Phosphorylation sites in mouse muscle bundles after a GRK-biased β2-adrenergic agonist or vehicle at 30 min and 2 h

Mouse muscle bundles were exposed to vehicle or to compound 258 for 30 minutes or 2 hours. Compound 258 is a β2-adrenergic receptor partial agonist designed to favour coupling to G protein-coupled receptor kinases (GRKs) over Gs and β-arrestin. In skeletal muscle, β2-receptor signalling promotes glucose uptake, and GRK2 is thought to be essential for this. Phosphopeptides were enriched from digested tissue and quantified site by site.

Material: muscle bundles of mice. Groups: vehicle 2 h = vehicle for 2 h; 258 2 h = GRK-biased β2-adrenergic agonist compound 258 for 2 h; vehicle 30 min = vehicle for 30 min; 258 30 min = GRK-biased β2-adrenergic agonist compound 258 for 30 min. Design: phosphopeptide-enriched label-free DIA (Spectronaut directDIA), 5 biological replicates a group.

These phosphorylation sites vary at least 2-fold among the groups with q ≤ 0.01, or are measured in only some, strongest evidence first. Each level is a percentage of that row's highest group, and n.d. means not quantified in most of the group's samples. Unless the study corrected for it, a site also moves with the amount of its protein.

gene	site	accession	description	vehicle 2 h	258 2 h	vehicle 30 min	258 30 min
Myoz3	S31	Q8R4E4	Myozenin-3	8	100	10	96
Hspb6	S16	Q5EBG6	Heat shock protein beta-6	10	66	13	100
Lcmt1	S247	A0A0U1RNF2	Leucine carboxyl methyltransferase 1	6	63	7	100
Ttn	S34756	A2ASS6	Titin	8	100	10	53
Synpo2l	T891	Q8BWB1	Synaptopodin 2-like protein	8	46	13	100
Synpo2l	S890	Q8BWB1	Synaptopodin 2-like protein	11	79	14	100
Smpx	S36	Q9DC77	Small muscular protein	15	88	10	100
Ccs	S267	Q9WU84	Copper chaperone for superoxide dismutase	10	81	9	100
Cul4a	S10	Q3TCH7	Cullin-4A	18	75	16	100
Myom3	S39	A2ABU4	Myomesin-3	15	88	17	100
Jph1	S496	Q9ET80	Junctophilin-1	12	64	8	100
Cc2d1b	S455	Q8BRN9	Coiled-coil and C2 domain-containing protein 1B	6	100	6	90
Ppp1r12b	S502	Q8BG95	Protein phosphatase 1 regulatory subunit 12B	23	90	17	100
Ppp1r12b	S420	Q8BG95	Protein phosphatase 1 regulatory subunit 12B	10	70	13	100
Sh3rf2	S298	Q8BZT2	E3 ubiquitin-protein ligase SH3RF2	7	76	21	100
Svil	S1031	Q8K4L3	Supervillin	8	75	9	100
Tsc22d2	S587	E9Q7M2	TSC22 domain family protein 2	17	100	19	100
Clip1	S347	Q922J3	CAP-Gly domain-containing linker protein 1	11	68	9	100
Usp2	S220	O88623	Ubiquitin carboxyl-terminal hydrolase 2	19	79	20	100
Plcl2	S1114	Q8K394	Inactive phospholipase C-like protein 2	22	62	19	100
Fhod1	S370	Q6P9Q4	FH1/FH2 domain-containing protein 1	20	73	20	100
Ybx3	S328	Q9JKB3	Y-box-binding protein 3	20	97	20	100
Dst	S3034	Q91ZU6	Dystonin	3	86	n.d.	100
Ak1	S58	Q9R0Y5	Adenylate kinase isoenzyme 1	14	88	9	100
Smtnl2	S146	Q8CI12	Smoothelin-like protein 2	9	65	11	100
Tbc1d1	S497	Q60949	TBC1 domain family member 1	14	86	20	100
Sec22b	S137	O08547	Vesicle-trafficking protein SEC22b	19	78	31	100
Srp14	S45	P16254	Signal recognition particle 14 kDa protein	18	100	20	76
Mustn1	T6	Q99JI1	Musculoskeletal embryonic nuclear protein 1	100	24	65	16
Mast2	S1367	Q60592	Microtubule-associated serine/threonine-protein kinase 2	26	74	16	100
Bccip	S283	Q9CWI3	BRCA2 and CDKN1A-interacting protein	16	71	25	100
Acacb	S182	E9Q4Z2	Acetyl-CoA carboxylase 2	n.d.	58	3	100
Rcsd1	T243	Q3UZA1	CapZ-interacting protein	20	78	17	100
Txlng	S79	Q8BHN1	Gamma-taxilin	28	100	31	89
Lmo7	S699	E9PYF4	LIM domain only 7	26	85	24	100
Ank3	T1803	G5E8K5	Ankyrin-3	27	62	24	100
Cdk16	S153	Q04735	Cyclin-dependent kinase 16	30	100	25	99
Ttn	S20051	A2ASS6	Titin	n.d.	100	6	n.d.
Pde4dip	S2187	Q80YT7	Myomegalin	n.d.	77	8	100
Gys1	S711	Q9Z1E4	Glycogen [starch] synthase, muscle	22	65	32	100
Dennd5b	S833	A2RSQ0	DENN domain-containing protein 5B	28	82	27	100
Slain2	S392	Q8CI08	SLAIN motif-containing protein 2	17	70	10	100
Ahnak	S1067	E9Q616	AHNAK nucleoprotein (desmoyokin)	30	70	38	100
Styxl2	T427	Q148W8	Serine/threonine/tyrosine-interacting-like protein 2	32	77	15	100
Tex2	S294	Q6ZPJ0	Testis-expressed protein 2	24	100	41	98
Myoz3	S49	Q8R4E4	Myozenin-3	11	50	n.d.	100
Cmya5	S199	Q70KF4	Cardiomyopathy-associated protein 5	26	91	37	100
Arhgef6	S679	Q8K4I3	Rho guanine nucleotide exchange factor 6	35	94	47	100
Gpr107	S537	Q8BUV8	Protein GPR107	24	90	30	100
Bola1	S23	Q9D8S9	BolA-like protein 1	n.d.	68	17	100
Hnrnpk	S379	P61979	Heterogeneous nuclear ribonucleoprotein K	25	68	35	100
Optn	S345	Q8K3K8	Optineurin	19	93	n.d.	100
Fam120c	S974	Q8C3F2	Constitutive coactivator of PPAR-gamma-like protein 2	n.d.	73	13	100
Cdk16	S138	Q04735	Cyclin-dependent kinase 16	32	100	37	89
Cdk16	S110	Q04735	Cyclin-dependent kinase 16	29	100	25	100
Rps6ka3	S415	P18654	Ribosomal protein S6 kinase alpha-3	33	100	35	63
Klc2	S505	O88448	Kinesin light chain 2	33	100	35	67
Bag3	S297	Q9JLV1	BAG family molecular chaperone regulator 3	100	31	90	22
Ankrd2	S52	Q9WV06	Ankyrin repeat domain-containing protein 2	100	34	52	11
Bin1	T308	O08539	Myc box-dependent-interacting protein 1	100	30	70	33
Ehbp1l1	T448	Q99MS7	EH domain-binding protein 1-like protein 1	100	28	71	47
Mylk2	S161	Q8VCR8	Myosin light chain kinase 2, skeletal/cardiac muscle	29	64	27	100
Arhgef7	S776	Q9ES28	Rho guanine nucleotide exchange factor 7	33	82	38	100
Plpp7	S43	Q91WB2	Inactive phospholipid phosphatase 7	20	87	22	100
Tmem201	S454	A2A8U2	Transmembrane protein 201	29	45	34	100
Phka2	S729	Q8BWJ3	Phosphorylase b kinase regulatory subunit alpha, liver isoform	n.d.	65	26	100
Plcl1	T94	Q3USB7	Inactive phospholipase C-like protein 1	24	94	22	100
Spag9	S705	Q58A65	C-Jun-amino-terminal kinase-interacting protein 4	31	66	36	100
Mybpc1	S165	A0A571BEN1	Myosin-binding protein C, slow-type	34	100	40	48
Flnc	T2413	Q8VHX6	Filamin-C	n.d.	78	16	100
Svil	S857	Q8K4L3	Supervillin	29	100	35	76
Ogfod1	S400	Q3U0K8	Prolyl 3-hydroxylase OGFOD1	22	100	15	98
Myoz2	S227	Q9JJW5	Myozenin-2	34	100	51	74
Samd4a	S168	Q8CBY1	Protein Smaug homolog 1	26	100	19	66
Rbm14	S618	Q8C2Q3	RNA-binding protein 14	24	42	27	100
Bag3	T291	Q9JLV1	BAG family molecular chaperone regulator 3	97	35	100	25
Dennd5a	S851	Q6PAL8	DENN domain-containing protein 5A	40	100	50	87
Macf1	S2823	Q9QXZ0	Microtubule-actin cross-linking factor 1, isoforms 1/2/3/4	21	85	33	100
Chchd2	S45	Q9D1L0	Coiled-coil-helix-coiled-coil-helix domain-containing protein 2	97	40	100	36
Mark3	S419	Q03141	MAP/microtubule affinity-regulating kinase 3	44	89	43	100
Snx1	S188	Q9WV80	Sorting nexin-1	17	100	34	59
Nav3	S1116	Q80TN7	Neuron navigator 3	35	100	38	84
Appl1	S401	Q8K3H0	DCC-interacting protein 13-alpha	81	33	100	54
Plec	S1562	Q9QXS1	Plectin	33	100	22	61
Nck1	S85	Q99M51	SH2/SH3 adapter protein Nck1	49	83	47	100
Rab11fip5	S480	Q8R361	Rab11 family-interacting protein 5	100	38	54	23
Lmtk2	S781	Q3TYD6	Serine/threonine-protein kinase LMTK2	n.d.	96	27	100
Speg	S2019 and/or S2020	Q62407	Striated muscle-specific serine/threonine-protein kinase	47	94	28	100
Arhgef6	S639	Q8K4I3	Rho guanine nucleotide exchange factor 6	37	94	47	100
Mef2d	S121	Q63943	Myocyte-specific enhancer factor 2D	31	69	48	100
Hps5	S693	P59438	BLOC-2 complex member HPS5	30	81	41	100
Ncf2	S398	O70145	Neutrophil cytosol factor 2	n.d.	100	28	37
Qars1	S70	Q8BML9	Glutamine--tRNA ligase	27	100	36	74
Herc1	S2718	E9PZP8	HECT and RLD domain-containing E3 ubiquitin protein ligase family member 1	31	57	25	100
Synpo	S488	Q8CC35	Synaptopodin	100	42	87	34
Nsfl1c	S176	Q9CZ44	NSFL1 cofactor p47	45	90	47	100
Sh3bp2	S277	Q06649	SH3 domain-binding protein 2	22	95	23	100
Neb	S219	A0A571BF58	Nebulin	100	23	97	48
Acbd5	S421	Q5XG73	Acyl-CoA-binding domain-containing protein 5	24	100	38	48
Brwd1	S697	Q921C3	Bromodomain and WD repeat-containing protein 1	30	74	44	100
Osbpl11	S194	Q8CI95	Oxysterol-binding protein-related protein 11	48	93	54	100
Alpk2	S1583	Q91ZB0	Alpha-protein kinase 2	100	31	86	54
Zfyve19	S219	Q9DAZ9	Abscission/NoCut checkpoint regulator	46	96	25	100
Afg2a	S18	Q3UMC0	ATPase family gene 2 protein homolog A	100	45	89	41
Plekhh3	S56	Q8VCE9	Pleckstrin homology domain-containing family H member 3	35	93	29	100
Map2k7	T82	Q8CE90	Dual specificity mitogen-activated protein kinase kinase 7	100	41	63	25
Sync	S314	Q9EPM5	Syncoilin	31	100	38	76
Nexn	T301	Q7TPW1	Nexilin	40	100	29	43
Itsn1	S979	Q9Z0R4	Intersectin-1	100	23	70	28
Eif3a	T982	P23116	Eukaryotic translation initiation factor 3 subunit A	25	54	23	100
Ppl	T1150	Q9R269	Periplakin	44	100	26	58
Alkbh3	S28	Q8K1E6	Alpha-ketoglutarate-dependent dioxygenase alkB homolog 3	100	39	93	34
Naca	S1282	P70670	Nascent polypeptide-associated complex subunit alpha, muscle-specific form	94	40	100	38
Atxn2	S753	O70305	Ataxin-2	100	36	75	41
Fhip1b	S863	Q3U2I3	FHF complex subunit HOOK-interacting protein 1B	28	72	28	100
Tacc2	T743	Q9JJG0	Transforming acidic coiled-coil-containing protein 2	100	30	72	31
Myom1	S133	Q62234	Myomesin-1	39	100	53	100
Ank3	S1451	G5E8K5	Ankyrin-3	32	88	38	100
E0CYV9	S1271	E0CYV9	Uncharacterized protein C4orf54 homolog	49	86	49	100
Numa1	S1951	E9Q7G0	Nuclear mitotic apparatus protein 1	37	65	66	100
Svil	S50	Q8K4L3	Supervillin	100	45	60	33
S100a13	S32	P97352	Protein S100-A13	40	100	34	82
Prune2	S1022	Q52KR3	Protein prune homolog 2	32	100	39	93
Dync1li1	S421	Q8R1Q8	Cytoplasmic dynein 1 light intermediate chain 1	100	42	99	46
Actc1	S35	P68033	Actin, alpha cardiac muscle 1	100	95	51	43
Tpcn1	S797	Q9EQJ0	Two pore calcium channel protein 1	33	100	40	99
Stim2	S626	P83093	Stromal interaction molecule 2	42	85	51	100
Tom1	S472	O88746	Target of Myb1 membrane trafficking protein	100	45	100	66
Cyb5b	S33	Q9CQX2	Cytochrome b5 type B	47	100	53	89
Eepd1	S25	Q3TGW2	Endonuclease/exonuclease/phosphatase family domain-containing protein 1	43	100	37	97
Myo18b	S2409	E9PV66	Myosin XVIIIb	50	85	38	100
Slain2	S48	Q8CI08	SLAIN motif-containing protein 2	100	36	87	41
Phka2	S1015	Q8BWJ3	Phosphorylase b kinase regulatory subunit alpha, liver isoform	46	100	51	96
Obscn	S5699	A2AAJ9	Obscurin	52	80	47	100
Bola1	S81	Q9D8S9	BolA-like protein 1	100	48	91	79
Ppp2r5d	S566	Q7TNL5	Serine/threonine-protein phosphatase 2A 56 kDa regulatory subunit	39	78	51	100
Ryr1	S1339	E9PZQ0	Ryanodine receptor 1	43	54	47	100
Des	S60	P31001	Desmin	47	100	47	78
Dennd4b	S930	Q3U1Y4	DENN domain-containing protein 4B	100	41	92	72
Best3	S407	Q6H1V1	Bestrophin-3	100	44	92	49
Stbd1	S196	Q8C7E7	Starch-binding domain-containing protein 1	n.d.	42	n.d.	100
Naca	S1174	P70670	Nascent polypeptide-associated complex subunit alpha, muscle-specific form	86	49	100	37
Mink1	S746	Q9JM52	Misshapen-like kinase 1	100	50	88	41
Ppp1r12b	S941	Q8BG95	Protein phosphatase 1 regulatory subunit 12B	47	81	41	100
Limch1	T215	Q3UH68	LIM and calponin homology domains-containing protein 1	100	42	72	64
Jph1	S216	Q9ET80	Junctophilin-1	47	76	43	100
Speg	S493	Q62407	Striated muscle-specific serine/threonine-protein kinase	100	43	90	60
Map2	S1783	P20357	Microtubule-associated protein 2	55	100	80	38
Lmo7	S1516	E9PYF4	LIM domain only 7	41	67	40	100
Ktn1	S124	Q61595	Kinectin	42	100	49	70
Ptpn21	S637	Q62136	Tyrosine-protein phosphatase non-receptor type 21	44	100	50	77
Svil	S877	Q8K4L3	Supervillin	100	43	55	54
Ethe1	S14	Q9DCM0	Persulfide dioxygenase ETHE1, mitochondrial	42	100	50	84
Map4k5	S433	Q8BPM2	Mitogen-activated protein kinase kinase kinase kinase 5	n.d.	84	45	100
Tppp	S31	Q7TQD2	Tubulin polymerization-promoting protein	47	100	64	73
Ank2	S3786	Q8C8R3	Ankyrin-2	46	100	55	72
Naca	S1489	P70670	Nascent polypeptide-associated complex subunit alpha, muscle-specific form	100	44	74	53
Bltp3b	S934	A2RSJ4	Bridge-like lipid transfer protein family member 3B	45	82	58	100
Wdr33	S999	Q8K4P0	pre-mRNA 3' end processing protein WDR33	49	77	67	100
Prrc2a	T782	Q7TSC1	Protein PRRC2A	100	70	74	50
Eif4b	S445	Q8BGD9	Eukaryotic translation initiation factor 4B	49	90	62	100
Eif4ebp1	T69	Q60876	Eukaryotic translation initiation factor 4E-binding protein 1	74	100	49	77

Many sites are low in both vehicle groups and high after compound 258 at both time points. These include Hspb6 S16, a well-known cAMP/PKA-regulated site, the phosphorylase kinase subunit Phka2 S1015 and the glucose-uptake regulator Tbc1d1 S497. The values are phosphopeptide levels and are not corrected for the amount of each protein.